== Protein levels in Niagara Rosada grape berry mesocarp at three ripening stages (1 to 206 of 824) ==

Flesh (mesocarp) was taken from berries of Niagara Rosada, a pink table grape derived from the American hybrid Niagara (Vitis labrusca × V. vinifera parentage). Berries were sampled at three stages: hard green pre-veraison berries, veraison when berries start to colour, soften and enlarge, and over-ripe post-veraison berries. Veraison marks the switch from berry growth to ripening, with sugar loading, cell-wall loosening and a decline in acid metabolism. Proteins were identified against the Pinot noir (V. vinifera) reference proteome, so names follow that genome.

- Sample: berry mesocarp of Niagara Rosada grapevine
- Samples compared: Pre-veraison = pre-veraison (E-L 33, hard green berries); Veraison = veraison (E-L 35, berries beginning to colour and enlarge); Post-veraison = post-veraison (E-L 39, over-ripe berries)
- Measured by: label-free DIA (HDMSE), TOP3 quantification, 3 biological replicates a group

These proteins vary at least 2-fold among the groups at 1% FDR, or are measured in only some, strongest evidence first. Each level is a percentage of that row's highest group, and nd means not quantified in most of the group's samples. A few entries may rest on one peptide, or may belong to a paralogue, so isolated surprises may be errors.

VIT_02s0025g04330 (Thaumatin-like protein) [F6HUH1]: Pre-veraison = <1, Veraison = 73, Post-veraison = 100; VIT_05s0094g00280 (chitinase) [F6HAW3]: Pre-veraison = <1, Veraison = 58, Post-veraison = 100; VIT_01s0011g05110 (Bet_v_1 domain-containing protein) [A5BAX1]: Pre-veraison = <1, Veraison = 66, Post-veraison = 100; VIT_14s0171g00100 (Phytocyanin domain-containing protein) [D7UBD5]: Pre-veraison = <1, Veraison = 20, Post-veraison = 100; F3H (Flavanone 3-hydroxylase) [A2ICC8]: Pre-veraison = 100, Veraison = <1, Post-veraison = 2; VIT_06s0061g00550 (Xyloglucan endotransglucosylase/hydrolase) [D7SNC1]: Pre-veraison = 1, Veraison = 100, Post-veraison = 74; VIT_15s0048g00370 (Transketolase) [F6I397]: Pre-veraison = 100, Veraison = 2, Post-veraison = 1; VIT_18s0001g12830 (Mannan endo-1,4-beta-mannosidase) [E0CQG0]: Pre-veraison = 2, Veraison = 100, Post-veraison = 87; VIT_03s0063g01330 (Fe2OG dioxygenase domain-containing protein) [D7TPR8]: Pre-veraison = 1, Veraison = 23, Post-veraison = 100; VIT_03s0038g03570 (L-ascorbate oxidase-like) [D7U4U5]: Pre-veraison = 2, Veraison = 100, Post-veraison = 58; VIT_17s0000g02480 (EF-hand domain-containing protein) [D7SJA1]: Pre-veraison = 2, Veraison = 70, Post-veraison = 100; VIT_14s0060g00480 (S-adenosylmethionine synthase) [F6I4H0]: Pre-veraison = 100, Veraison = 4, Post-veraison = 1; VIT_02s0025g04310 (Thaumatin-like protein) [F6HUG9]: Pre-veraison = 2, Veraison = 70, Post-veraison = 100; VIT_07s0005g02710 (DUF7705 domain-containing protein) [F6HZG4]: Pre-veraison = 2, Veraison = 100, Post-veraison = 71; VIT_09s0002g00810 ((S)-2-hydroxy-acid oxidase) [D7TZN7]: Pre-veraison = 100, Veraison = 16, Post-veraison = 2; VIT_17s0000g09370 (Elongation factor Tu) [F6GTR5]: Pre-veraison = 100, Veraison = nd, Post-veraison = 2.
VIT_08s0007g03690 (IU_nuc_hydro domain-containing protein) [D7TJ39]: Pre-veraison = 3, Veraison = 84, Post-veraison = 100; VIT_04s0044g01110 (Alcohol dehydrogenase 1) [A5C0I8]: Pre-veraison = 5, Veraison = 78, Post-veraison = 100; VIT_07s0005g00290 (UspA domain-containing protein) [F6HZ39]: Pre-veraison = 4, Veraison = 44, Post-veraison = 100; VIT_05s0102g00710 (PfkB domain-containing protein) [A5B8T3]: Pre-veraison = 100, Veraison = 3, Post-veraison = 3; VIT_08s0007g07690 (LRRNT_2 domain-containing protein) [F6HL98]: Pre-veraison = 2, Veraison = 100, Post-veraison = 99; VIT_06s0004g05180 (ATPase_AAA_core domain-containing protein) [D7SKB2]: Pre-veraison = 100, Veraison = 7, Post-veraison = 4; VIT_08s0040g01200 (3-oxoacyl-[acyl-carrier-protein] reductase FabG) [F6HR63]: Pre-veraison = 4, Veraison = 23, Post-veraison = 100; VIT_16s0022g02200 (Subtilisin-like protease SBT1.3) [F6HAR0]: Pre-veraison = 100, Veraison = 4, Post-veraison = 4; VIT_19s0093g00190 (Glutathione transferase) [F6HR74]: Pre-veraison = 1, Veraison = 94, Post-veraison = 100; grip28 (Putative pectin methylesterase inhibitor) [Q9M4H8]: Pre-veraison = 4, Veraison = 100, Post-veraison = 58; cpn21 (Chloroplast chaperonin 21) [Q6B4V4]: Pre-veraison = 100, Veraison = 3, Post-veraison = 6; VIT_19s0015g02880 (Glutathione transferase) [F6I523]: Pre-veraison = 5, Veraison = 79, Post-veraison = 100; VIT_00s0333g00040 (VOC domain-containing protein) [F6I1Z8]: Pre-veraison = 100, Veraison = nd, Post-veraison = 3; VIT_14s0068g01210 (Zerumbone synthase) [D7SVI7]: Pre-veraison = 6, Veraison = 59, Post-veraison = 100; VIT_15s0046g00360 (Peptidase A1 domain-containing protein) [A5AKV9]: Pre-veraison = 100, Veraison = 10, Post-veraison = 6; VIT_14s0060g01320 (Usp domain-containing protein) [F6I4S1]: Pre-veraison = 4, Veraison = 48, Post-veraison = 100.
VIT_01s0011g05600 (Gnk2-homologous domain-containing protein) [F6HFE4]: Pre-veraison = 4, Veraison = 41, Post-veraison = 100; VIT_18s0001g03660 (ACT domain-containing protein) [D7TL78]: Pre-veraison = 100, Veraison = 14, Post-veraison = 5; VIT_04s0044g01620 (RING-type E3 ubiquitin transferase) [D7U4B6]: Pre-veraison = 5, Veraison = 50, Post-veraison = 100; VIT_03s0017g01210 (Protein EXORDIUM-like 2) [D7TU92]: Pre-veraison = 6, Veraison = 78, Post-veraison = 100; VIT_11s0118g00200 (Sucrose-phosphate synthase) [F6HCG2]: Pre-veraison = 6, Veraison = 98, Post-veraison = 100; VIT_05s0077g01990 (AB hydrolase-1 domain-containing protein) [F6H6W3]: Pre-veraison = 6, Veraison = 92, Post-veraison = 100; ANR (Anthocyanidin reductase ((2S)-flavan-3-ol-forming)) [D7U6G6]: Pre-veraison = 100, Veraison = 2, Post-veraison = nd; VIT_14s0066g00220 (Elongation factor Tu) [F6HUT0]: Pre-veraison = 100, Veraison = 17, Post-veraison = 4; VIT_18s0001g06250 (Phospho-2-dehydro-3-deoxyheptonate aldolase) [F6H0X2]: Pre-veraison = 100, Veraison = 8, Post-veraison = 7; VIT_18s0001g14310 (Fe2OG dioxygenase domain-containing protein) [A5ANR7]: Pre-veraison = 100, Veraison = 6, Post-veraison = 5; VIT_04s0210g00050 (Str_synth domain-containing protein) [D7U6N0]: Pre-veraison = 5, Veraison = 100, Post-veraison = 38; VIT_14s0060g00360 (Aminotran_5 domain-containing protein) [F6I4H9]: Pre-veraison = 7, Veraison = 100, Post-veraison = 59; VIT_10s0116g00560 (Tyrosinase_Cu-bd domain-containing protein) [D7T5P6]: Pre-veraison = 100, Veraison = 19, Post-veraison = 4; VIT_02s0033g01330 (ACB domain-containing protein) [D7U3Z9]: Pre-veraison = 3, Veraison = 61, Post-veraison = 100; VIT_18s0001g00360 (Phosphoprotein ECPP44) [F6H0C4]: Pre-veraison = 5, Veraison = 35, Post-veraison = 100; VIT_07s0031g00920 (Inositol-3-phosphate synthase) [D7SVZ9]: Pre-veraison = 100, Veraison = 6, Post-veraison = 12.
HT6 (Putative hexose transporter) [Q4U339]: Pre-veraison = 9, Veraison = 74, Post-veraison = 100; VIT_10s0003g00890 (Mg-protoporphyrin IX chelatase) [F6HM73]: Pre-veraison = 100, Veraison = 12, Post-veraison = 5; VIT_03s0038g00670 (Fructose-bisphosphate aldolase) [A5BDH7]: Pre-veraison = 100, Veraison = 31, Post-veraison = 7; VIT_18s0001g08250 (Tubulin alpha chain) [A5BZF5]: Pre-veraison = 100, Veraison = 24, Post-veraison = 8; VIT_13s0067g02870 (Chalcone-flavonone isomerase family protein) [F6HC36]: Pre-veraison = 100, Veraison = 9, Post-veraison = 7; VIT_06s0004g08160 (Uncharacterized protein) [D7SJI2]: Pre-veraison = 100, Veraison = 21, Post-veraison = 6; VIT_11s0016g00020 (Eukaryotic translation initiation factor 5A) [A5BZP4]: Pre-veraison = 45, Veraison = 100, Post-veraison = 8; VIT_10s0116g00570 (NTF2 domain-containing protein) [F6H7L1]: Pre-veraison = nd, Veraison = 7, Post-veraison = 100; VIT_17s0000g08390 (1-deoxy-D-xylulose-5-phosphate reductoisomerase) [D7SHS1]: Pre-veraison = 100, Veraison = 6, Post-veraison = 7; VIT_08s0040g00980 (Tubulin beta chain) [A5ATG8]: Pre-veraison = 100, Veraison = 18, Post-veraison = 8; VIT_18s0001g13870 (DUF4005 domain-containing protein) [F6H068]: Pre-veraison = 100, Veraison = 24, Post-veraison = 6; VIT_00s0323g00060 (PMEI domain-containing protein) [F6HHS0]: Pre-veraison = 5, Veraison = 100, Post-veraison = 43; VIT_17s0000g02900 (ATP synthase subunit beta) [F6GTT2]: Pre-veraison = 10, Veraison = 30, Post-veraison = 100; VIT_08s0007g06040 (Glucan endo-1,3-beta-D-glucosidase) [F6HLL9]: Pre-veraison = 5, Veraison = 100, Post-veraison = 95; VIT_18s0041g00370 (Cystatin domain-containing protein) [F6I413]: Pre-veraison = 3, Veraison = 19, Post-veraison = 100; VIT_06s0004g00240 (RuBisCO large subunit-binding protein subunit beta, chloroplastic) [D7SLM9]: Pre-veraison = 100, Veraison = 13, Post-veraison = 8.
VIT_14s0066g02550 (Plasma membrane ATPase) [D7TX08]: Pre-veraison = 100, Veraison = 15, Post-veraison = 7; VIT_02s0109g00080 (Phosphoribulokinase) [F6H7Q2]: Pre-veraison = 100, Veraison = 7, Post-veraison = nd; VIT_17s0000g03690 (Ribulose bisphosphate carboxylase small subunit) [A5C718]: Pre-veraison = 100, Veraison = 40, Post-veraison = 9; VIT_00s1995g00010 (Phosphoenolpyruvate carboxykinase (ATP)) [F6HX00]: Pre-veraison = 7, Veraison = 100, Post-veraison = 62; VIT_09s0018g01870 (D-3-phosphoglycerate dehydrogenase) [F6HBZ6]: Pre-veraison = 100, Veraison = 5, Post-veraison = 4; VIT_07s0005g02220 (Chlorophyll a-b binding protein, chloroplastic) [F6HZE1]: Pre-veraison = 100, Veraison = 33, Post-veraison = 7; VIT_05s0020g04510 (Epimerase domain-containing protein) [F6HDW4]: Pre-veraison = 100, Veraison = 28, Post-veraison = 8; VIT_17s0000g02010 (Protein kinase domain-containing protein) [F6GSP3]: Pre-veraison = 100, Veraison = 4, Post-veraison = 8; VIT_03s0038g04490 (diaminopimelate decarboxylase) [F6I0M3]: Pre-veraison = 100, Veraison = 12, Post-veraison = 6; VIT_18s0001g13250 (Thioredoxin) [A5AML5]: Pre-veraison = 7, Veraison = 41, Post-veraison = 100; VIT_11s0065g00360 (Biotin carboxylase) [F6H9P9]: Pre-veraison = 100, Veraison = 17, Post-veraison = 10; VIT_05s0077g01670 (Bet_v_1 domain-containing protein) [F6H6V1]: Pre-veraison = 100, Veraison = 7, Post-veraison = 3; VIT_13s0067g03820 (Chalcone-flavonone isomerase family protein) [D7T475]: Pre-veraison = 100, Veraison = 9, Post-veraison = 12; VIT_02s0025g03600 (Glutathione peroxidase) [F6HUD1]: Pre-veraison = 7, Veraison = 50, Post-veraison = 100; VIT_05s0062g00980 (Aldo_ket_red domain-containing protein) [D7U9L7]: Pre-veraison = 8, Veraison = 46, Post-veraison = 100; VIT_18s0001g11140 (Peptidase_S9 domain-containing protein) [F6H1E0]: Pre-veraison = 100, Veraison = 33, Post-veraison = 9.
VIT_19s0014g02460 (Phytocyanin domain-containing protein) [F6H232]: Pre-veraison = 6, Veraison = 70, Post-veraison = 100; VIT_04s0023g03510 (Ferredoxin--NADP reductase, chloroplastic) [D7SNZ1]: Pre-veraison = 100, Veraison = 8, Post-veraison = nd; VIT_14s0108g01320 (Phytocyanin domain-containing protein) [D7SXH0]: Pre-veraison = 8, Veraison = 22, Post-veraison = 100; VIT_06s0004g02900 (4-hydroxy-3-methylbut-2-en-1-yl diphosphate synthase (ferredoxin), chloroplastic) [D7SKY1]: Pre-veraison = 100, Veraison = 9, Post-veraison = 10; VIT_01s0011g03670 (Aspergillus nuclease S(1)) [D7T937]: Pre-veraison = nd, Veraison = 8, Post-veraison = 100; VIT_14s0219g00150 (Succinate dehydrogenase [ubiquinone] iron-sulfur subunit, mitochondrial) [F6GX63]: Pre-veraison = 11, Veraison = 14, Post-veraison = 100; VIT_12s0028g00320 (Chlorophyll a-b binding protein, chloroplastic) [A5BPB2]: Pre-veraison = 100, Veraison = 7, Post-veraison = nd; VIT_18s0001g01130 (Expansin) [E0CQY0]: Pre-veraison = 12, Veraison = 83, Post-veraison = 100; VIT_06s0004g04440 (Osmotin-like protein) [F6GV28]: Pre-veraison = 100, Veraison = 20, Post-veraison = 8; VIT_19s0014g03190 (Fiber protein Fb34) [E0CSP2]: Pre-veraison = 100, Veraison = 7, Post-veraison = nd; VIT_18s0001g11710 (33 kDa subunit of oxygen evolving system of photosystem II) [F6H029]: Pre-veraison = 100, Veraison = 21, Post-veraison = 11; VIT_08s0056g00620 (V-type proton ATPase subunit E) [F6HMT9]: Pre-veraison = 12, Veraison = 59, Post-veraison = 100; VIT_19s0015g01720 (Fructose-bisphosphate aldolase) [D7UAT6]: Pre-veraison = 66, Veraison = 100, Post-veraison = 12; VIT_11s0118g00420 (Heparanase-like protein 3) [F6HCH3]: Pre-veraison = 10, Veraison = 84, Post-veraison = 100; VIT_17s0000g04490 (Rhodanese domain-containing protein) [F6GTG4]: Pre-veraison = 100, Veraison = 10, Post-veraison = 9; VIT_06s0061g01300 (Arogenate dehydratase) [A5BWG3]: Pre-veraison = 100, Veraison = 18, Post-veraison = 9.
VIT_08s0040g02710 (UDP-glucuronate decarboxylase) [F6HQX8]: Pre-veraison = 100, Veraison = 23, Post-veraison = 11; VIT_14s0068g00680 (Glyceraldehyde-3-phosphate dehydrogenase) [F6H409]: Pre-veraison = 100, Veraison = 28, Post-veraison = 9; METK2 (S-adenosylmethionine synthase 2) [A7NVX9]: Pre-veraison = 100, Veraison = 19, Post-veraison = 11; VIT_05s0094g00780 (Cysteine synthase) [D7T2G6]: Pre-veraison = 100, Veraison = 20, Post-veraison = 10; VIT_08s0040g01190 (3-oxoacyl-[acyl-carrier-protein] reductase FabG) [F6HR64]: Pre-veraison = 9, Veraison = 42, Post-veraison = 100; VIT_05s0020g02770 (DUF3700 domain-containing protein) [F6HDM0]: Pre-veraison = 10, Veraison = 38, Post-veraison = 100; VIT_07s0031g00980 (Aminotran_1_2 domain-containing protein) [D7SW04]: Pre-veraison = 100, Veraison = 13, Post-veraison = 7; VIT_11s0016g00470 (Sucrose synthase) [F6HGZ9]: Pre-veraison = 100, Veraison = 12, Post-veraison = 28; VIT_06s0061g00270 (RuBisCO large subunit-binding protein subunit alpha, chloroplastic) [F6GWA8]: Pre-veraison = 100, Veraison = 16, Post-veraison = 14; VIT_08s0032g00890 (Fn3_like domain-containing protein) [D7U8Q0]: Pre-veraison = 100, Veraison = 13, Post-veraison = 16; VIT_04s0023g00600 (Isopentenyl-diphosphate Delta-isomerase) [F6GX19]: Pre-veraison = 15, Veraison = 85, Post-veraison = 100; VIT_00s0615g00020 (PKS_ER domain-containing protein) [D7ST12]: Pre-veraison = 100, Veraison = nd, Post-veraison = 7; VIT_01s0010g00680 (HATPase_c domain-containing protein) [F6HGF1]: Pre-veraison = 100, Veraison = 11, Post-veraison = 12; VIT_12s0028g01800 (60S ribosomal protein L11) [E0CTU6]: Pre-veraison = 100, Veraison = 10, Post-veraison = 15; VIT_12s0057g00630 (Chlorophyll a-b binding protein, chloroplastic) [A5ASG6]: Pre-veraison = 100, Veraison = 34, Post-veraison = 9; VIT_09s0054g00690 (Legumain prodomain domain-containing protein) [D7SS22]: Pre-veraison = 15, Veraison = 100, Post-veraison = 90.
Trxh1 (Thioredoxin h1) [F6GWR8]: Pre-veraison = 8, Veraison = 27, Post-veraison = 100; VIT_18s0001g09990 (Uncharacterized protein) [F6GZY7]: Pre-veraison = 15, Veraison = 61, Post-veraison = 100; VIT_05s0049g01790 (Uncharacterized protein) [D6CH07]: Pre-veraison = 100, Veraison = 20, Post-veraison = 8; VIT_00s0373g00010 (Tubulin alpha chain) [F6HJJ2]: Pre-veraison = 100, Veraison = 35, Post-veraison = 14; VIT_19s0014g03130 (DUF3700 domain-containing protein) [E0CSN8]: Pre-veraison = 9, Veraison = 49, Post-veraison = 100; VIT_14s0066g01110 (50S ribosomal protein L12, chloroplastic) [F6HUY7]: Pre-veraison = 100, Veraison = 14, Post-veraison = 10; VIT_16s0022g01770 (Phosphopyruvate hydratase) [D7T227]: Pre-veraison = 16, Veraison = 83, Post-veraison = 100; VIT_18s0089g00410 (Sucrose-phosphate synthase) [F6GW11]: Pre-veraison = 10, Veraison = 96, Post-veraison = 100; VIT_17s0000g09680 (RRM domain-containing protein) [F6GTQ4]: Pre-veraison = 100, Veraison = 14, Post-veraison = 14; VIT_11s0118g00390 (Fe2OG dioxygenase domain-containing protein) [A5BSD9]: Pre-veraison = 13, Veraison = 51, Post-veraison = 100; VIT_05s0051g00830 (Dihydroxy-acid dehydratase) [F6HS67]: Pre-veraison = 100, Veraison = 27, Post-veraison = 12; VIT_04s0008g04210 (Two-on-two hemoglobin-3) [D7SUH5]: Pre-veraison = 7, Veraison = 16, Post-veraison = 100; rbcL (Ribulose bisphosphate carboxylase large chain) [P56648]: Pre-veraison = 100, Veraison = 44, Post-veraison = 14; VIT_05s0124g00400 (Pyruvate carboxyltransferase domain-containing protein) [F6I3S6]: Pre-veraison = 100, Veraison = 20, Post-veraison = 12; VIT_13s0064g00460 (DUF642 domain-containing protein) [F6HBC6]: Pre-veraison = 100, Veraison = 91, Post-veraison = 17; VIT_08s0007g07400 (Glutamate dehydrogenase) [F6HLB4]: Pre-veraison = 100, Veraison = 42, Post-veraison = 15.
VIT_08s0007g03390 (Cell division protein FtsZ-like 2-1, chloroplastic) [A5AR17]: Pre-veraison = 100, Veraison = 24, Post-veraison = 15; VIT_05s0020g02480 (Glutamine synthetase) [D7T6P4]: Pre-veraison = 100, Veraison = 24, Post-veraison = 14; VIT_06s0009g02230 (Cysteine proteinase inhibitor) [A5ANX3]: Pre-veraison = 11, Veraison = 60, Post-veraison = 100; ANS (Anthocyanidin synthase) [A2ICC9]: Pre-veraison = 100, Veraison = 8, Post-veraison = nd; atpA (ATP synthase subunit alpha, chloroplastic) [Q0ZJ35]: Pre-veraison = 100, Veraison = 48, Post-veraison = 16; VIT_16s0022g02320 (Phosphoglucomutase (alpha-D-glucose-1,6-bisphosphate-dependent)) [D7T1T9]: Pre-veraison = 100, Veraison = 33, Post-veraison = 10; VIT_06s0004g06390 (Glycosyltransferase) [F6GUS8]: Pre-veraison = 100, Veraison = 38, Post-veraison = 13; VIT_10s0003g02890 (Chlorophyll a-b binding protein, chloroplastic) [A5BAI4]: Pre-veraison = 100, Veraison = 70, Post-veraison = 16; VIT_14s0083g01100 (UDP-arabinopyranose mutase) [F6GVV2]: Pre-veraison = 100, Veraison = 20, Post-veraison = 12; VIT_05s0077g01210 (dihydrolipoyl dehydrogenase) [D7SY46]: Pre-veraison = 100, Veraison = 11, Post-veraison = nd; VIT_08s0040g01140 (Carboxypeptidase) [D7TQS4]: Pre-veraison = 100, Veraison = 7, Post-veraison = 12; VIT_02s0025g04560 (Amine oxidase) [F6HUI4]: Pre-veraison = 13, Veraison = 100, Post-veraison = 44; psbB (Photosystem II CP47 reaction center protein) [Q0ZIZ3]: Pre-veraison = 100, Veraison = 61, Post-veraison = 14; VIT_17s0000g00340 (ATP-dependent Clp protease ATP-binding subunit ClpA-like CD4B, chloroplastic) [F6GT40]: Pre-veraison = 100, Veraison = 26, Post-veraison = 12; VIT_09s0002g05950 (Cytochrome c domain-containing protein) [D7U0V9]: Pre-veraison = 15, Veraison = 100, Post-veraison = 88; VIT_03s0063g01150 (Fe2OG dioxygenase domain-containing protein) [D7TPQ0]: Pre-veraison = 16, Veraison = 66, Post-veraison = 100.
VIT_19s0177g00310 (Tryptophan synthase) [F6H9B6]: Pre-veraison = 100, Veraison = 10, Post-veraison = 14; VIT_18s0001g03430 (Fe2OG dioxygenase domain-containing protein) [E0CR99]: Pre-veraison = 100, Veraison = 11, Post-veraison = 14; VIT_02s0087g00400 (Pectin acetylesterase) [D7TFE6]: Pre-veraison = 16, Veraison = 100, Post-veraison = 83; VIT_09s0002g05730 (Hydrolase_4 domain-containing protein) [F6HX77]: Pre-veraison = 100, Veraison = 21, Post-veraison = 14; VIT_11s0149g00030 (Transmembrane 9 superfamily member) [F6HCJ7]: Pre-veraison = 100, Veraison = 19, Post-veraison = 11; VIT_07s0005g02230 (S-adenosylmethionine synthase) [F6HZE2]: Pre-veraison = 100, Veraison = 52, Post-veraison = 12; VIT_08s0058g01230 (Non-specific lipid-transfer protein) [F6GXX3]: Pre-veraison = 8, Veraison = 53, Post-veraison = 100; VIT_09s0002g05250 (Aminotran_1_2 domain-containing protein) [D7U0Q3]: Pre-veraison = 13, Veraison = 100, Post-veraison = 99; VIT_16s0050g00390 (Oxalate--CoA ligase) [E0CV25]: Pre-veraison = 100, Veraison = 17, Post-veraison = 7; VIT_04s0023g01320 (NAD(P)H dehydrogenase (quinone)) [F6GWY9]: Pre-veraison = 16, Veraison = 33, Post-veraison = 100; VIT_14s0060g02340 (Luminal-binding protein 5) [F6I4L5]: Pre-veraison = 100, Veraison = 14, Post-veraison = 19; VIT_03s0017g02330 (Coproporphyrinogen oxidase) [F6HTQ1]: Pre-veraison = 100, Veraison = 19, Post-veraison = 12; VIT_12s0142g00180 (Peroxisomal and mitochondrial division factor 2) [F6HNZ3]: Pre-veraison = 12, Veraison = 61, Post-veraison = 100; VIT_06s0004g05730 (Usp domain-containing protein) [D7SK62]: Pre-veraison = 9, Veraison = 24, Post-veraison = 100; VIT_05s0077g02140 (Uncharacterized protein) [F6H6Y0]: Pre-veraison = 100, Veraison = 41, Post-veraison = 12; VIT_01s0010g02460 (Glyceraldehyde-3-phosphate dehydrogenase) [F6HG44]: Pre-veraison = 7, Veraison = 59, Post-veraison = 100.
VIT_08s0007g07560 (Glucan endo-1,3-beta-D-glucosidase) [A5BTD4]: Pre-veraison = 17, Veraison = 65, Post-veraison = 100; VIT_15s0048g00350 (3-phosphoshikimate 1-carboxyvinyltransferase) [D0VBC7]: Pre-veraison = 100, Veraison = 16, Post-veraison = 12; VIT_14s0006g02240 (2-hydroxyacyl-CoA lyase) [F6HSN5]: Pre-veraison = 17, Veraison = 83, Post-veraison = 100; VIT_00s0220g00110 (Acetohydroxy-acid synthase small subunit) [D7SYQ0]: Pre-veraison = 100, Veraison = 16, Post-veraison = 29; VIT_14s0066g01550 (Aldedh domain-containing protein) [D7TWS2]: Pre-veraison = 100, Veraison = 33, Post-veraison = 14; VIT_19s0014g02750 (Vesicle-fusing ATPase) [E0CSK6]: Pre-veraison = 100, Veraison = 65, Post-veraison = 15; VIT_17s0000g01950 (Dihydropyrimidine dehydrogenase (NADP(+))) [F6GSP9]: Pre-veraison = 18, Veraison = 100, Post-veraison = 100; VIT_07s0005g00750 (Sucrose synthase) [A5C6H7]: Pre-veraison = 20, Veraison = 100, Post-veraison = 99; VIT_19s0090g01320 (Cell division protein FtsZ-like 1, chloroplastic) [D7T850]: Pre-veraison = 100, Veraison = 20, Post-veraison = 16; VIT_14s0171g00440 (Glyceraldehyde-3-phosphate dehydrogenase) [D7UBG8]: Pre-veraison = 16, Veraison = 31, Post-veraison = 100; VIT_17s0000g07640 (NTP_transferase domain-containing protein) [D7SHY4]: Pre-veraison = 100, Veraison = 43, Post-veraison = 12; VIT_18s0001g12390 (Glucan endo-1,3-beta-D-glucosidase) [E0CQB9]: Pre-veraison = 15, Veraison = 49, Post-veraison = 100; VIT_12s0059g01310 (Small ubiquitin-related modifier) [D7TED8]: Pre-veraison = 11, Veraison = 28, Post-veraison = 100; VIT_03s0063g00860 (Carboxypeptidase) [F6HQE0]: Pre-veraison = 100, Veraison = 21, Post-veraison = 17; VIT_18s0001g07340 (Peptidase A1 domain-containing protein) [F6H120]: Pre-veraison = 100, Veraison = 12, Post-veraison = 34; VIT_08s0058g00570 (Macrophage migration inhibitory factor-like) [D7SR57]: Pre-veraison = 15, Veraison = 21, Post-veraison = 100.
VIT_18s0001g00290 (4-coumarate--CoA ligase-like 5) [F6H0C0]: Pre-veraison = 100, Veraison = 13, Post-veraison = 16; VIT_18s0001g07960 (Serine hydroxymethyltransferase) [F6GZK4]: Pre-veraison = 100, Veraison = 11, Post-veraison = nd; VIT_05s0020g04480 (Pyruvate kinase) [F6HDW1]: Pre-veraison = 100, Veraison = 13, Post-veraison = 18; VIT_02s0025g03590 (Glutathione peroxidase) [D7TW03]: Pre-veraison = 14, Veraison = 21, Post-veraison = 100; VIT_01s0011g05230 (C2 domain-containing protein) [A5BXZ0]: Pre-veraison = 16, Veraison = 66, Post-veraison = 100; VIT_03s0038g04750 (Usp domain-containing protein) [D7U4I8]: Pre-veraison = 18, Veraison = 47, Post-veraison = 100; VIT_08s0007g01660 (Protein SSUH2-like) [F6HKX8]: Pre-veraison = 20, Veraison = 86, Post-veraison = 100; VIT_03s0088g01040 (Aminotran_1_2 domain-containing protein) [F6HBK5]: Pre-veraison = 100, Veraison = 30, Post-veraison = 17; VIT_14s0006g02720 (Plastid hexose transporter) [Q539E7]: Pre-veraison = 100, Veraison = 21, Post-veraison = 12; VIT_05s0094g01160 (Enoyl reductase (ER) domain-containing protein) [A5BNR6]: Pre-veraison = 100, Veraison = 10, Post-veraison = nd; VIT_06s0004g04390 (UDP-glucuronate decarboxylase) [A5AXR4]: Pre-veraison = 19, Veraison = 46, Post-veraison = 100; VIT_01s0011g01160 (Haloacid dehalogenase-like hydrolase domain-containing protein 3) [D7T9Q7]: Pre-veraison = 18, Veraison = 34, Post-veraison = 100; VIT_10s0003g03180 (Phospho-N-acetylmuramoyl-pentapeptide-transferase-like) [D7TK38]: Pre-veraison = 100, Veraison = 53, Post-veraison = 19; VIT_18s0001g00810 (Methyltransferase) [F6H0D5]: Pre-veraison = 100, Veraison = 15, Post-veraison = nd; VIT_13s0019g00550 (ADF-H domain-containing protein) [F6HN87]: Pre-veraison = 18, Veraison = 63, Post-veraison = 100; VIT_04s0043g00720 (Pyruvate dehydrogenase E1 component subunit beta) [F6HI27]: Pre-veraison = 100, Veraison = 14, Post-veraison = nd.
VIT_15s0046g03200 (RNA helicase) [A5C9D5]: Pre-veraison = 100, Veraison = 42, Post-veraison = 17; VIT_09s0070g00310 (Glucan endo-1,3-beta-D-glucosidase) [D7U881]: Pre-veraison = 15, Veraison = 47, Post-veraison = 100; VIT_08s0058g01360 (EGF_CA domain-containing protein) [D7SQY6]: Pre-veraison = 100, Veraison = 69, Post-veraison = 13; VIT_02s0025g04340 (Thaumatin-like protein) [F6HUH2]: Pre-veraison = 14, Veraison = 35, Post-veraison = 100; VIT_00s0531g00050 (Acetyl-CoA acetyltransferase, cytosolic 2) [F6HRX1]: Pre-veraison = 19, Veraison = 45, Post-veraison = 100; VIT_04s0008g03050 (AA_kinase domain-containing protein) [F6H2W8]: Pre-veraison = 100, Veraison = 21, Post-veraison = 14; VIT_18s0001g12800 (Epimerase domain-containing protein) [F6H060]: Pre-veraison = 100, Veraison = 17, Post-veraison = 14; VIT_16s0050g01160 (S10_plectin domain-containing protein) [F6H6C2]: Pre-veraison = 100, Veraison = 68, Post-veraison = 17; VIT_17s0000g09840 (Adenosylhomocysteinase) [F6GTM7]: Pre-veraison = 100, Veraison = 28, Post-veraison = 20; VIT_08s0040g01760 (31 kDa ribonucleoprotein, chloroplastic) [F6HR30]: Pre-veraison = 100, Veraison = nd, Post-veraison = 11; VIT_19s0090g01490 (Glycerophosphodiester phosphodiesterase) [D7T860]: Pre-veraison = 22, Veraison = 82, Post-veraison = 100; PIP2-1 (Aquaporin) [Q5PXH0]: Pre-veraison = 20, Veraison = 81, Post-veraison = 100; VIT_06s0004g05150 (Omp85 domain-containing protein) [F6GUY8]: Pre-veraison = 100, Veraison = 23, Post-veraison = 14; VIT_12s0035g01210 (Cytochrome c domain-containing protein) [D7TGR0]: Pre-veraison = 15, Veraison = 100, Post-veraison = 83.

Thaumatin-like proteins, a chitinase and a Bet v 1-type protein rise steadily to peak in over-ripe berries, as expected for pathogenesis-related proteins that accumulate during grape ripening. Pre-veraison berries are marked by flavanone 3-hydroxylase, a flavonoid pathway enzyme, and by plastid proteins such as transketolase, chloroplast chaperonin 21 and elongation factor Tu, fitting green, photosynthetically active fruit. Cell-wall remodelling enzymes, including a xyloglucan endotransglucosylase/hydrolase, a mannan endo-1,4-beta-mannosidase and a pectin methylesterase inhibitor, peak at veraison when the berry softens. At each stage the three replicates are pools of berries from the same five plants, so they are not independent individuals.